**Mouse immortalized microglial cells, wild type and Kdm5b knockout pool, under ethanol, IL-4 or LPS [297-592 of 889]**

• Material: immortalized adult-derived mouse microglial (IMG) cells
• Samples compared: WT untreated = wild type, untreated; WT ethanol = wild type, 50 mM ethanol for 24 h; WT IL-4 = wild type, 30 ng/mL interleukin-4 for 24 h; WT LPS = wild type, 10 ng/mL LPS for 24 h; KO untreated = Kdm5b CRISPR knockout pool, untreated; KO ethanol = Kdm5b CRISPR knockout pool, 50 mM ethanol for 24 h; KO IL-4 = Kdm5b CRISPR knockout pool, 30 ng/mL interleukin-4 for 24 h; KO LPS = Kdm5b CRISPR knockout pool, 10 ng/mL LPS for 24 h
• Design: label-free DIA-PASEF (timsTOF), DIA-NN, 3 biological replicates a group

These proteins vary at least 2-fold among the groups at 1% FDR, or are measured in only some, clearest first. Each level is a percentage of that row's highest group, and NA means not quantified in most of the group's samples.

symbol,protein,WT untreated,WT ethanol,WT IL-4,WT LPS,KO untreated,KO ethanol,KO IL-4,KO LPS
Gda,Guanine deaminase,63,68,100,58,49,51,59,42
Slc39a10,Zinc transporter ZIP10,80,72,85,36,90,100,97,48
Stxbp1,Syntaxin-binding protein 1,56,56,51,100,43,43,39,69
C3,Complement C3,42,45,81,100,31,43,81,78
Selenbp1,Methanethiol oxidase,57,60,51,39,77,100,69,51
Myo1d,Unconventional myosin-Id,60,59,44,61,79,88,57,100
Cd84,SLAM family member 5,91,93,100,43,71,72,83,37
B2m,Beta-2-microglobulin,40,58,38,100,39,41,32,58
Cebpd,CCAAT/enhancer-binding protein delta,NA,22,NA,62,22,28,NA,100
Lpp,Lipoma-preferred partner homolog,44,48,36,100,34,32,30,58
Mndal,Myeloid cell nuclear differentiation antigen-like protein,55,63,51,99,57,63,46,100
Ptgs1,Prostaglandin G/H synthase 1,43,51,97,20,44,48,100,22
Map2k6,Dual specificity mitogen-activated protein kinase kinase 6,70,83,57,39,76,100,67,39
Irf5,Interferon regulatory factor 5,67,69,67,100,42,49,46,62
Paat,ATPase PAAT,49,43,58,92,59,51,63,100
Cpeb4,Cytoplasmic polyadenylation element-binding protein 4,48,47,50,100,46,46,44,92
Src,Proto-oncogene tyrosine-protein kinase Src,22,25,25,100,NA,34,NA,34
Mical1,[F-actin]-monooxygenase MICAL1,82,83,67,45,98,100,82,47
Rab11fip5,Rab11 family-interacting protein 5,81,100,71,43,80,87,73,43
Irf9,Interferon regulatory factor 9,30,34,28,100,43,17,22,87
Parp12,Protein mono-ADP-ribosyltransferase PARP12,45,46,48,100,40,46,42,79
Znf609,Zinc finger protein 609,41,42,87,49,51,51,100,60
Lyz2,Lysozyme C-2,97,100,49,57,64,71,33,38
Lmo2,Rhombotin-2,65,76,52,27,100,71,52,36
Wipf1,WAS/WASL-interacting protein family member 1,30,28,60,100,27,39,59,96
Il17ra,Interleukin-17 receptor A,56,72,29,30,75,100,37,34
Rsad2,S-adenosylmethionine-dependent nucleotide dehydratase RSAD2,NA,NA,NA,100,13,NA,NA,46
Gbp9,Guanylate-binding protein 9,14,26,NA,100,NA,NA,NA,40
Ankrd33b,Ankyrin repeat domain-containing protein 33B,30,18,NA,84,NA,NA,57,100
Sorl1,Sortilin-related receptor,55,60,47,41,75,100,80,46
Mafb,Transcription factor MafB,45,51,100,NA,32,37,72,NA
Rbpj,Recombining binding protein suppressor of hairless,52,53,56,86,51,53,50,100
Mgst1,Microsomal glutathione S-transferase 1,74,100,35,35,64,62,29,23
Capns1,Calpain small subunit 1,100,91,83,72,51,59,50,44
Pvr,Poliovirus receptor,36,36,36,100,37,33,34,75
Sdc4,Syndecan-4,27,24,100,42,31,35,77,52
Sts,Steryl-sulfatase,100,89,74,61,67,74,55,42
Tdrd7,Tudor domain-containing protein 7,49,53,58,100,42,45,39,73
Osbpl3,Oxysterol-binding protein-related protein 3,56,57,46,100,58,60,43,92
Tnfrsf1b,Tumor necrosis factor receptor superfamily member 1B,46,58,38,100,38,48,35,78
Rgs3,Regulator of G-protein signaling 3,28,30,46,60,33,41,35,100
Cd302,CD302 antigen,70,71,46,100,66,49,35,76
Sft2d2,Vesicle transport protein SFT2B,63,68,75,30,61,48,100,23
Tnfsf9,Tumor necrosis factor ligand superfamily member 9,44,50,30,83,48,59,41,100
Hgsnat,Heparan-alpha-glucosaminide N-acetyltransferase,89,100,58,67,64,53,39,29
Fads2,Acyl-CoA 6-desaturase,83,91,84,43,100,93,94,61
Mgst3,"Glutathione S-transferase 3, mitochondrial",93,100,41,41,71,57,28,26
Dab2,Disabled homolog 2,40,43,95,44,50,53,100,62
Pla2g15,Lysosomal phospholipase A and acyltransferase,79,91,100,51,61,61,75,29
Map6,Microtubule-associated protein 6,57,50,43,100,41,40,34,71
Mapkapk3,MAP kinase-activated protein kinase 3,76,84,93,45,83,82,100,47
H2-K1,"H-2 class I histocompatibility antigen, K-B alpha chain",49,46,50,100,38,38,38,58
Samsn1,SAM domain-containing protein SAMSN-1,39,43,62,84,42,42,73,100
Fabp3,"Fatty acid-binding protein, heart",42,35,42,82,79,100,81,96
Naglu,Alpha-N-acetylglucosaminidase,100,100,75,51,84,74,64,37
Napsa,Napsin-A,91,100,65,55,54,60,47,25
Dpp7,Dipeptidyl peptidase 2,100,82,89,59,84,87,89,43
Klhl6,Kelch-like protein 6,100,96,58,41,97,90,63,44
Pnp,Purine nucleoside phosphorylase,47,52,53,100,42,45,46,69
Gsn,Gelsolin,94,100,83,76,57,64,56,42
Ctsh,Pro-cathepsin H,91,100,75,52,54,65,53,35
Sh3bp2,SH3 domain-binding protein 2,41,37,42,73,43,50,49,100
Naga,Alpha-N-acetylgalactosaminidase,100,99,91,56,81,90,81,44
Raet1b,Retinoic acid early-inducible protein 1-beta,53,56,31,89,89,100,63,80
Irak2,Interleukin-1 receptor-associated kinase-like 2,43,43,45,100,37,50,38,74
Zyx,Zyxin,43,44,54,99,33,41,32,100
Cdkn1a,Cyclin-dependent kinase inhibitor 1,88,100,52,95,59,49,22,41
Slfn3,Schlafen 3,33,NA,46,100,45,50,41,83
Ddt,D-dopachrome decarboxylase,42,53,28,100,36,27,25,40
Atf6,Cyclic AMP-dependent transcription factor ATF-6 alpha,39,33,63,62,39,46,55,100
Hmga2,High mobility group protein HMGI-C,87,100,57,77,46,37,30,48
Acss1,"Acetyl-coenzyme A synthetase 2-like, mitochondrial",35,32,NA,26,80,100,54,46
Apobec3,DNA dC->dU-editing enzyme APOBEC-3,44,47,45,100,50,45,48,87
Znf462,Zinc finger protein 462,75,73,58,100,64,56,46,91
Il16,Pro-interleukin-16,38,48,40,50,68,100,57,79
Nlrp10,"NACHT, LRR and PYD domains-containing protein 10",66,61,88,33,62,58,100,54
Fmnl2,Formin-like protein 2,35,46,77,81,40,53,87,100
Fbxl20,F-box/LRR-repeat protein 20,93,100,59,50,76,80,51,37
Pcyox1,Prenylcysteine oxidase 1,92,100,65,60,75,67,61,43
Myo1e,Unconventional myosin-Ie,65,62,100,63,35,46,68,58
Tet2,Methylcytosine dioxygenase TET2,46,44,57,100,47,49,50,99
Tank,TRAF family member-associated NF-kappa-B activator,43,44,40,100,45,42,38,69
Tcp11l2,T-complex protein 11-like protein 2,87,95,86,33,91,100,99,42
Glg1,Golgi apparatus protein 1,99,100,87,64,82,78,72,50
Pld4,5'-3' exonuclease PLD4,92,100,69,63,72,79,65,43
Abca1,Phospholipid-transporting ATPase ABCA1,49,54,43,100,47,50,38,72
Bcat1,"Branched-chain-amino-acid aminotransferase, cytosolic",43,35,61,90,42,54,71,100
Yrdc,Threonylcarbamoyl-AMP synthase,54,48,57,98,58,54,66,100
Ptpra,Receptor-type tyrosine-protein phosphatase alpha,100,94,93,46,70,91,79,44
Esd,S-formylglutathione hydrolase,56,53,61,100,46,48,43,84
Tm6sf1,Transmembrane 6 superfamily member 1,90,100,56,55,94,83,48,31
Tmem176a,Transmembrane protein 176A,37,51,39,100,28,41,30,98
Flna,Filamin-A,59,61,59,100,50,47,49,73
Akr1b8,Aldose reductase-related protein 2,86,100,70,100,51,52,41,68
Daam1,Disheveled-associated activator of morphogenesis 1,51,60,46,100,62,63,57,100
Frmd4b,FERM domain-containing protein 4B,70,79,100,34,59,70,79,38
Tanc1,Protein TANC1,61,58,57,100,51,50,45,97
Ppat,Amidophosphoribosyltransferase,64,58,82,44,76,93,100,65
Slfn9,Schlafen family member 9,59,56,59,100,48,49,48,62
Ttc38,Tetratricopeptide repeat protein 38,95,100,80,48,85,89,71,43
Fn1,Fibronectin,100,96,50,100,80,69,43,84
Sptbn1,"Spectrin beta chain, non-erythrocytic 1",89,97,100,55,82,85,97,49
Rcbtb2,RCC1 and BTB domain-containing protein 2,95,100,70,48,84,87,76,43
Riox2,Ribosomal oxygenase 2,50,48,47,100,51,46,49,92
Ndufs1,"NADH-ubiquinone oxidoreductase 75 kDa subunit, mitochondrial",89,89,88,50,91,100,100,60
Calcrl,Calcitonin gene-related peptide type 1 receptor,63,55,49,100,46,41,35,99
Fth1,Ferritin heavy chain,34,50,43,100,29,30,28,61
Cpd,Carboxypeptidase D,58,50,43,100,56,58,48,98
Mto1,"5-taurinomethyluridine-[tRNA] synthase subunit MTO1, mitochondrial",86,70,92,44,88,94,100,54
Ggct,Gamma-glutamylcyclotransferase,43,40,46,85,51,59,52,100
Nfat5,Nuclear factor of activated T-cells 5,53,47,48,100,51,55,53,99
Selenoh,Selenoprotein H,35,49,55,100,48,41,62,89
Ephx1,Epoxide hydrolase 1,100,93,96,55,65,73,70,44
Trim12c,Tripartite motif-containing 12C,42,50,43,100,34,44,26,63
Esf1,ESF1 homolog,57,49,66,82,63,59,72,100
Fndc3b,Fibronectin type III domain-containing protein 3B,67,66,54,100,55,55,46,84
Asns,Asparagine synthetase [glutamine-hydrolyzing],55,49,70,84,56,54,70,100
Actn1,Alpha-actinin-1,84,86,78,100,51,52,49,59
Mknk2,MAP kinase-interacting serine/threonine-protein kinase 2,76,87,82,36,87,96,100,55
Tmem154,Transmembrane protein 154,67,84,59,38,89,100,59,39
Themis2,Protein THEMIS2,92,100,67,89,69,87,49,60
Rubcnl,Protein associated with UVRAG as autophagy enhancer,75,79,69,NA,80,100,79,33
C5ar1,C5a anaphylatoxin chemotactic receptor 1,87,92,71,100,45,45,38,77
Fes,Tyrosine-protein kinase Fes/Fps,86,100,77,64,73,81,67,45
Rap2a,Ras-related protein Rap-2a,92,100,56,51,67,78,59,44
Ptprj,Receptor-type tyrosine-protein phosphatase eta,56,64,92,100,41,50,65,83
Daxx,Death domain-associated protein 6,42,42,50,100,45,46,47,81
Poglut3,Protein O-glucosyltransferase 3,91,100,77,61,79,74,65,42
Lpcat2,Lysophosphatidylcholine acyltransferase 2,56,62,49,100,56,63,57,98
Itgav,Integrin alpha-V,82,81,100,45,64,90,83,41
Tlr8,Toll-like receptor 8,29,38,100,25,24,24,73,NA
Myo1f,Unconventional myosin-If,99,100,75,53,77,98,54,43
Ifitm2,Interferon-induced transmembrane protein 2,56,56,49,87,40,54,29,100
Man2b2,Epididymis-specific alpha-mannosidase,92,100,69,61,67,62,54,37
Cfp,Properdin,33,51,38,100,36,32,31,69
Rtp4,Receptor-transporting protein 4,NA,17,NA,100,NA,NA,NA,69
Tcof1,Treacle protein,54,45,79,90,58,59,79,100
Cdk14,Cyclin-dependent kinase 14,96,100,64,83,70,65,45,71
Pcyox1l,Prenylcysteine oxidase 1-like,70,77,92,51,82,69,100,46
Limd2,LIM domain-containing protein 2,44,37,34,85,43,41,36,100
C4b,Complement C4-B,44,52,100,25,28,48,58,22
Gk,Glycerol kinase,49,48,67,100,44,47,58,91
Mthfd2,"Bifunctional methylenetetrahydrofolate dehydrogenase/cyclohydrolase, mitochondrial",49,46,57,89,50,46,56,100
Dnase1l1,Deoxyribonuclease-1-like 1,95,100,91,35,66,82,71,32
Jak2,Tyrosine-protein kinase JAK2,47,48,66,100,43,48,60,62
Ptk2b,Protein-tyrosine kinase 2-beta,73,74,55,100,60,72,46,90
Furin,Furin,100,95,73,57,85,90,71,36
Ccl7,C-C motif chemokine 7,NA,NA,22,100,NA,NA,NA,75
Dnajb14,DnaJ homolog subfamily B member 14,90,100,72,42,81,98,58,39
Arhgap24,Rho GTPase-activating protein 24,32,37,29,49,56,80,29,100
Tfrc,Transferrin receptor protein 1,52,47,100,39,45,47,73,45
Skap2,Src kinase-associated phosphoprotein 2,59,61,58,94,47,58,42,100
Ech1,"Delta(3,5)-Delta(2,4)-dienoyl-CoA isomerase, mitochondrial",81,82,89,44,92,100,94,46
Tor3a,Torsin-3A,54,58,56,100,42,48,45,68
Il6st,Interleukin-6 receptor subunit beta,71,73,100,38,76,71,93,39
Xdh,Xanthine dehydrogenase/oxidase,85,96,100,59,67,87,80,42
Fxyd5,FXYD domain-containing ion transport regulator 5,85,100,42,51,67,64,36,39
Il2rg,Cytokine receptor common subunit gamma,53,47,55,96,67,73,67,100
Slc6a9,Sodium- and chloride-dependent glycine transporter 1,40,40,64,100,38,38,59,95
Cyb5r3,NADH-cytochrome b5 reductase 3,85,81,70,100,60,56,49,75
Bdh1,"D-beta-hydroxybutyrate dehydrogenase, mitochondrial",98,100,86,86,57,60,53,50
Adhfe1,"Hydroxyacid-oxoacid transhydrogenase, mitochondrial",42,43,76,92,53,54,73,100
Man2a2,Alpha-mannosidase 2x,100,100,88,59,79,95,95,41
Adcy7,Adenylate cyclase type 7,96,100,74,53,75,76,66,38
Pdlim7,PDZ and LIM domain protein 7,65,61,54,100,60,56,46,100
Rassf4,Ras association domain-containing protein 4,59,57,65,100,44,56,52,98
Txnrd1,"Thioredoxin reductase 1, cytoplasmic",52,47,46,96,47,60,50,100
Slc17a5,Sialin,54,47,100,20,36,64,73,27
Gbe1,"1,4-alpha-glucan-branching enzyme",57,57,40,100,54,55,47,70
Gm2a,Ganglioside GM2 activator,100,97,89,41,60,87,68,26
Sqor,"Sulfide:quinone oxidoreductase, mitochondrial",89,100,54,76,74,73,46,57
Flrt2,Leucine-rich repeat transmembrane protein FLRT2,93,81,100,80,49,52,63,47
Tspan14,Tetraspanin-14,100,99,87,48,90,82,83,41
Cemip2,Cell surface hyaluronidase,48,47,46,100,49,54,48,92
Atp8b4,Phospholipid-transporting ATPase,65,54,56,100,54,51,46,100
Cdca7,Cell division cycle-associated protein 7,85,87,61,43,100,77,51,49
Ripk3,Receptor-interacting serine/threonine-protein kinase 3,83,100,94,99,45,45,51,61
Nfkb1,Nuclear factor NF-kappa-B p105 subunit,45,50,65,94,47,54,54,100
Cfb,Complement factor B,30,28,NA,100,NA,NA,NA,59
Tbc1d16,"TBC1 domain family, member 16",65,57,86,35,66,66,100,50
Kank2,KN motif and ankyrin repeat domain-containing protein 2,95,100,97,47,88,92,95,48
Afdn,Afadin,64,66,100,94,48,51,79,82
Anxa4,Annexin A4,72,77,84,100,47,47,60,62
Gdf3,Growth/differentiation factor 3,89,100,54,37,73,47,52,28
Lair1,Leukocyte-associated immunoglobulin-like receptor 1,57,58,100,72,43,42,70,78
Casp7,Caspase-7,81,88,88,100,55,69,59,47
Anxa1,Annexin A1,83,100,72,71,58,51,44,43
Hexb,Beta-hexosaminidase subunit beta,80,78,100,46,67,75,98,50
Sesn1,Sestrin-1,75,76,81,41,79,100,76,42
Tgtp2/Tgtp1,T-cell-specific guanine nucleotide triphosphate-binding protein 2,NA,NA,NA,100,NA,NA,NA,28
Grn,Progranulin,96,100,63,57,70,60,40,45
Mthfs,5-formyltetrahydrofolate cyclo-ligase,82,100,73,54,85,77,74,30
Xylt2,Xylosyltransferase 2,48,48,42,100,30,42,38,59
Skp2,S-phase kinase-associated protein 2,74,77,94,50,96,98,100,61
Tnip1,TNFAIP3-interacting protein 1,42,57,61,100,43,44,49,96
Ripk2,Receptor-interacting serine/threonine-protein kinase 2,52,49,72,100,45,51,66,90
Mtf1,Metal regulatory transcription factor 1,35,38,56,75,49,51,45,100
Tor4a,Torsin-4A,70,100,40,43,55,49,36,NA
Siae,Sialate O-acetylesterase,93,100,55,53,72,54,49,29
Cd300a,CMRF35-like molecule 8,91,100,75,57,82,77,77,42
Ethe1,"Persulfide dioxygenase ETHE1, mitochondrial",96,100,78,61,81,79,64,43
Me1,NADP-dependent malic enzyme,55,51,51,100,45,50,45,87
Retsat,"All-trans-retinol 13,14-reductase",73,67,70,38,89,100,96,57
Fgd2,"FYVE, RhoGEF and PH domain-containing protein 2",88,94,100,63,85,85,84,50
Slco4a1,Solute carrier organic anion transporter family member 4A1,45,41,41,100,41,47,50,71
Tpp1,Tripeptidyl-peptidase 1,98,100,73,50,78,82,67,44
Fam107b,Protein FAM107B,63,100,54,32,87,92,61,43
Acad8,"Isobutyryl-CoA dehydrogenase, mitochondrial",100,91,80,48,88,99,80,52
Tbxas1,Thromboxane-A synthase,65,83,100,32,51,52,56,28
Fam221a,Protein FAM221A,56,63,41,100,NA,33,NA,68
Ifrd2,Interferon-related developmental regulator 2,56,49,69,77,68,67,72,100
Mical2,[F-actin]-monooxygenase MICAL2,100,75,68,60,47,47,38,38
Cox17,Cytochrome c oxidase copper chaperone,35,50,52,100,46,40,32,89
Galm,Galactose mutarotase,62,55,100,49,51,55,72,42
Mocos,Molybdenum cofactor sulfurase,66,71,62,100,20,45,NA,43
Crybg1,Crystallin beta-gamma domain-containing 1,75,65,88,100,39,46,52,55
Ptgir,Prostacyclin receptor,46,47,51,100,36,42,47,73
Eif4g2,Eukaryotic translation initiation factor 4 gamma 2,43,51,65,86,51,53,58,100
Cd47,Leukocyte surface antigen CD47,59,63,43,100,47,40,38,48
Tfeb,Transcription factor EB,83,92,100,56,68,73,68,42
Tob1,Protein Tob1,72,70,91,32,86,79,100,46
Myo1b,Unconventional myosin-Ib,57,47,36,100,30,40,NA,55
Mcoln2,Mucolipin-2,47,50,80,100,59,56,99,85
Gbp5,Guanylate-binding protein 5,NA,NA,NA,100,NA,NA,NA,30
Calhm2,Calcium homeostasis modulator protein 2,97,95,100,45,77,89,95,43
Arhgap15,Rho GTPase-activating protein 15,94,100,71,45,91,99,75,48
Plscr3,Phospholipid scramblase 3,90,100,69,67,57,51,39,39
Lrp5,Low-density lipoprotein receptor-related protein 5,90,82,91,40,91,100,94,NA
Dnmt3b,DNA (cytosine-5)-methyltransferase 3B,79,73,79,43,100,89,98,52
Pttg1,Securin,34,34,55,64,48,54,57,100
Nbr1,Next to BRCA1 gene 1 protein,44,46,57,100,50,47,47,91
Slc16a3,Monocarboxylate transporter 4,45,44,34,82,69,39,55,100
Aoah,Acyloxyacyl hydrolase,72,77,37,100,58,67,39,83
Kifc3,Kinesin-like protein KIFC3,92,81,92,48,88,91,100,43
Stx2,Syntaxin-2,87,100,54,62,80,70,45,36
Ifi44,Interferon-induced protein 44,NA,NA,NA,100,NA,NA,NA,29
Rab3il1,Guanine nucleotide exchange factor for Rab-3A,64,74,82,38,100,97,86,67
Snx18,Sorting nexin-18,46,45,44,100,49,53,50,84
Pfkfb3,"6-phosphofructo-2-kinase/fructose-2,6-biphosphatase 3",55,56,58,100,49,58,53,79
Rhob,Rho-related GTP-binding protein RhoB,39,32,37,73,50,49,49,100
Slc29a3,Equilibrative nucleoside transporter 3,94,87,75,49,100,97,78,48
Cox11,"Cytochrome c oxidase assembly protein COX11, mitochondrial",96,100,52,95,82,52,31,57
Kmt5c,Histone-lysine N-methyltransferase KMT5C,91,88,75,41,82,100,63,56
Fkbp7,Peptidyl-prolyl cis-trans isomerase FKBP7,33,35,53,100,26,24,26,87
Tmem43,Transmembrane protein 43,97,100,78,73,74,66,62,47
Prcp,Lysosomal Pro-X carboxypeptidase,87,100,83,61,68,73,73,49
Nfatc1,"Nuclear factor of activated T-cells, cytoplasmic 1",78,75,90,48,78,100,95,50
Plxnc1,Plexin-C1,93,94,100,51,75,89,96,46
Pafah1b3,Platelet-activating factor acetylhydrolase IB subunit alpha1,100,89,79,79,51,59,32,45
Ttc39b,Tetratricopeptide repeat protein 39B,46,50,75,100,NA,NA,28,49
Cst3,Cystatin-C,100,93,89,36,69,83,79,40
Sdhb,"Succinate dehydrogenase [ubiquinone] iron-sulfur subunit, mitochondrial",92,100,94,50,90,91,80,57
Cep85,Centrosomal protein of 85 kDa,43,47,65,100,57,49,55,98
Bcl10,B-cell lymphoma/leukemia 10,45,47,44,100,44,40,40,75
Arhgap25,Rho GTPase-activating protein 25,86,96,60,100,70,74,46,74
Acad12,"Acyl-Coenzyme A dehydrogenase family, member 12",99,100,66,51,89,82,65,44
Dhrs3,Short-chain dehydrogenase/reductase 3,68,73,95,46,64,70,100,53
Lamc1,Laminin subunit gamma-1,54,57,50,95,57,55,56,100
Slc3a2,Amino acid transporter heavy chain SLC3A2,48,55,63,91,59,56,62,100
Anxa2,Annexin A2,76,84,76,100,53,48,56,58
Creb5,Cyclic AMP-responsive element-binding protein 5,37,37,53,86,35,58,45,100
Tlr13,Toll-like receptor 13,100,96,70,54,80,99,60,45
Plbd2,Putative phospholipase B-like 2,100,98,90,63,70,66,69,42
Rgs10,Regulator of G-protein signaling 10,71,100,82,47,68,69,54,40
Tk1,"Thymidine kinase, cytosolic",88,91,100,44,81,97,72,46
Fuca1,Tissue alpha-L-fucosidase,97,78,90,40,66,100,71,41
Srfbp1,Serum response factor-binding protein 1,53,45,68,76,60,53,68,100
Spata13,Spermatogenesis-associated protein 13,34,30,NA,100,40,36,NA,73
Lpxn,Leupaxin,62,55,100,59,49,53,88,62
Cpt1a,"Carnitine O-palmitoyltransferase 1, liver isoform",99,100,93,75,75,84,77,46
Ptpn23,Tyrosine-protein phosphatase non-receptor type 23,58,60,53,100,55,52,50,81
Gstm1,Glutathione S-transferase Mu 1,83,89,55,100,71,74,45,71
Eif1ad,Probable RNA-binding protein EIF1AD,41,32,74,55,46,47,65,100
Eya1,Protein phosphatase EYA1,71,77,88,43,75,84,100,53
Tnfaip8l2,Tumor necrosis factor alpha-induced protein 8-like protein 2,76,100,45,37,70,76,36,38
Coro2a,Coronin-2A,68,64,94,100,44,59,77,88
Sesn2,Sestrin-2,50,51,61,90,47,52,57,100
Gna12,Guanine nucleotide-binding protein subunit alpha-12,74,100,73,41,79,81,64,33
Idua,Alpha-L-iduronidase,100,94,81,59,63,70,67,48
Sash1,SAM and SH3 domain-containing protein 1,53,66,64,100,47,47,54,86
Bphl,Serine hydrolase BPHL,92,100,61,50,86,82,65,45
Slc29a2,Equilibrative nucleoside transporter 2,51,51,78,65,67,49,90,100
H2-T23,"H-2 class I histocompatibility antigen, D-37 alpha chain",63,61,50,100,35,43,40,80
Hal,Histidine ammonia-lyase,32,NA,21,NA,100,64,37,35
Gpr183,G-protein coupled receptor 183,97,100,99,NA,82,64,89,26
Acot13,Acyl-coenzyme A thioesterase 13,58,53,78,26,68,100,83,37
Otulinl,Inactive ubiquitin thioesterase OTULINL,98,97,85,49,92,100,80,51
Ahnak2,AHNAK nucleoprotein 2,86,99,78,100,68,68,52,46
Cyb5a,Cytochrome b5,68,73,60,100,51,54,42,69
Ecm1,Extracellular matrix protein 1,81,86,83,100,49,39,56,45
Srebf1,Sterol regulatory element-binding protein 1,49,43,81,64,52,58,78,100
Itm2b,Integral membrane protein 2B,73,100,50,84,58,52,40,65
Raph1,Ras association (RalGDS/AF-6) and pleckstrin homology domains 1,47,43,95,63,50,54,100,68
Gsr,"Glutathione reductase, mitochondrial",54,51,46,91,56,68,56,100
Aatk,Serine/threonine-protein kinase LMTK1,95,100,67,40,88,79,67,44
Snx16,Sorting nexin-16,71,74,100,97,55,46,65,61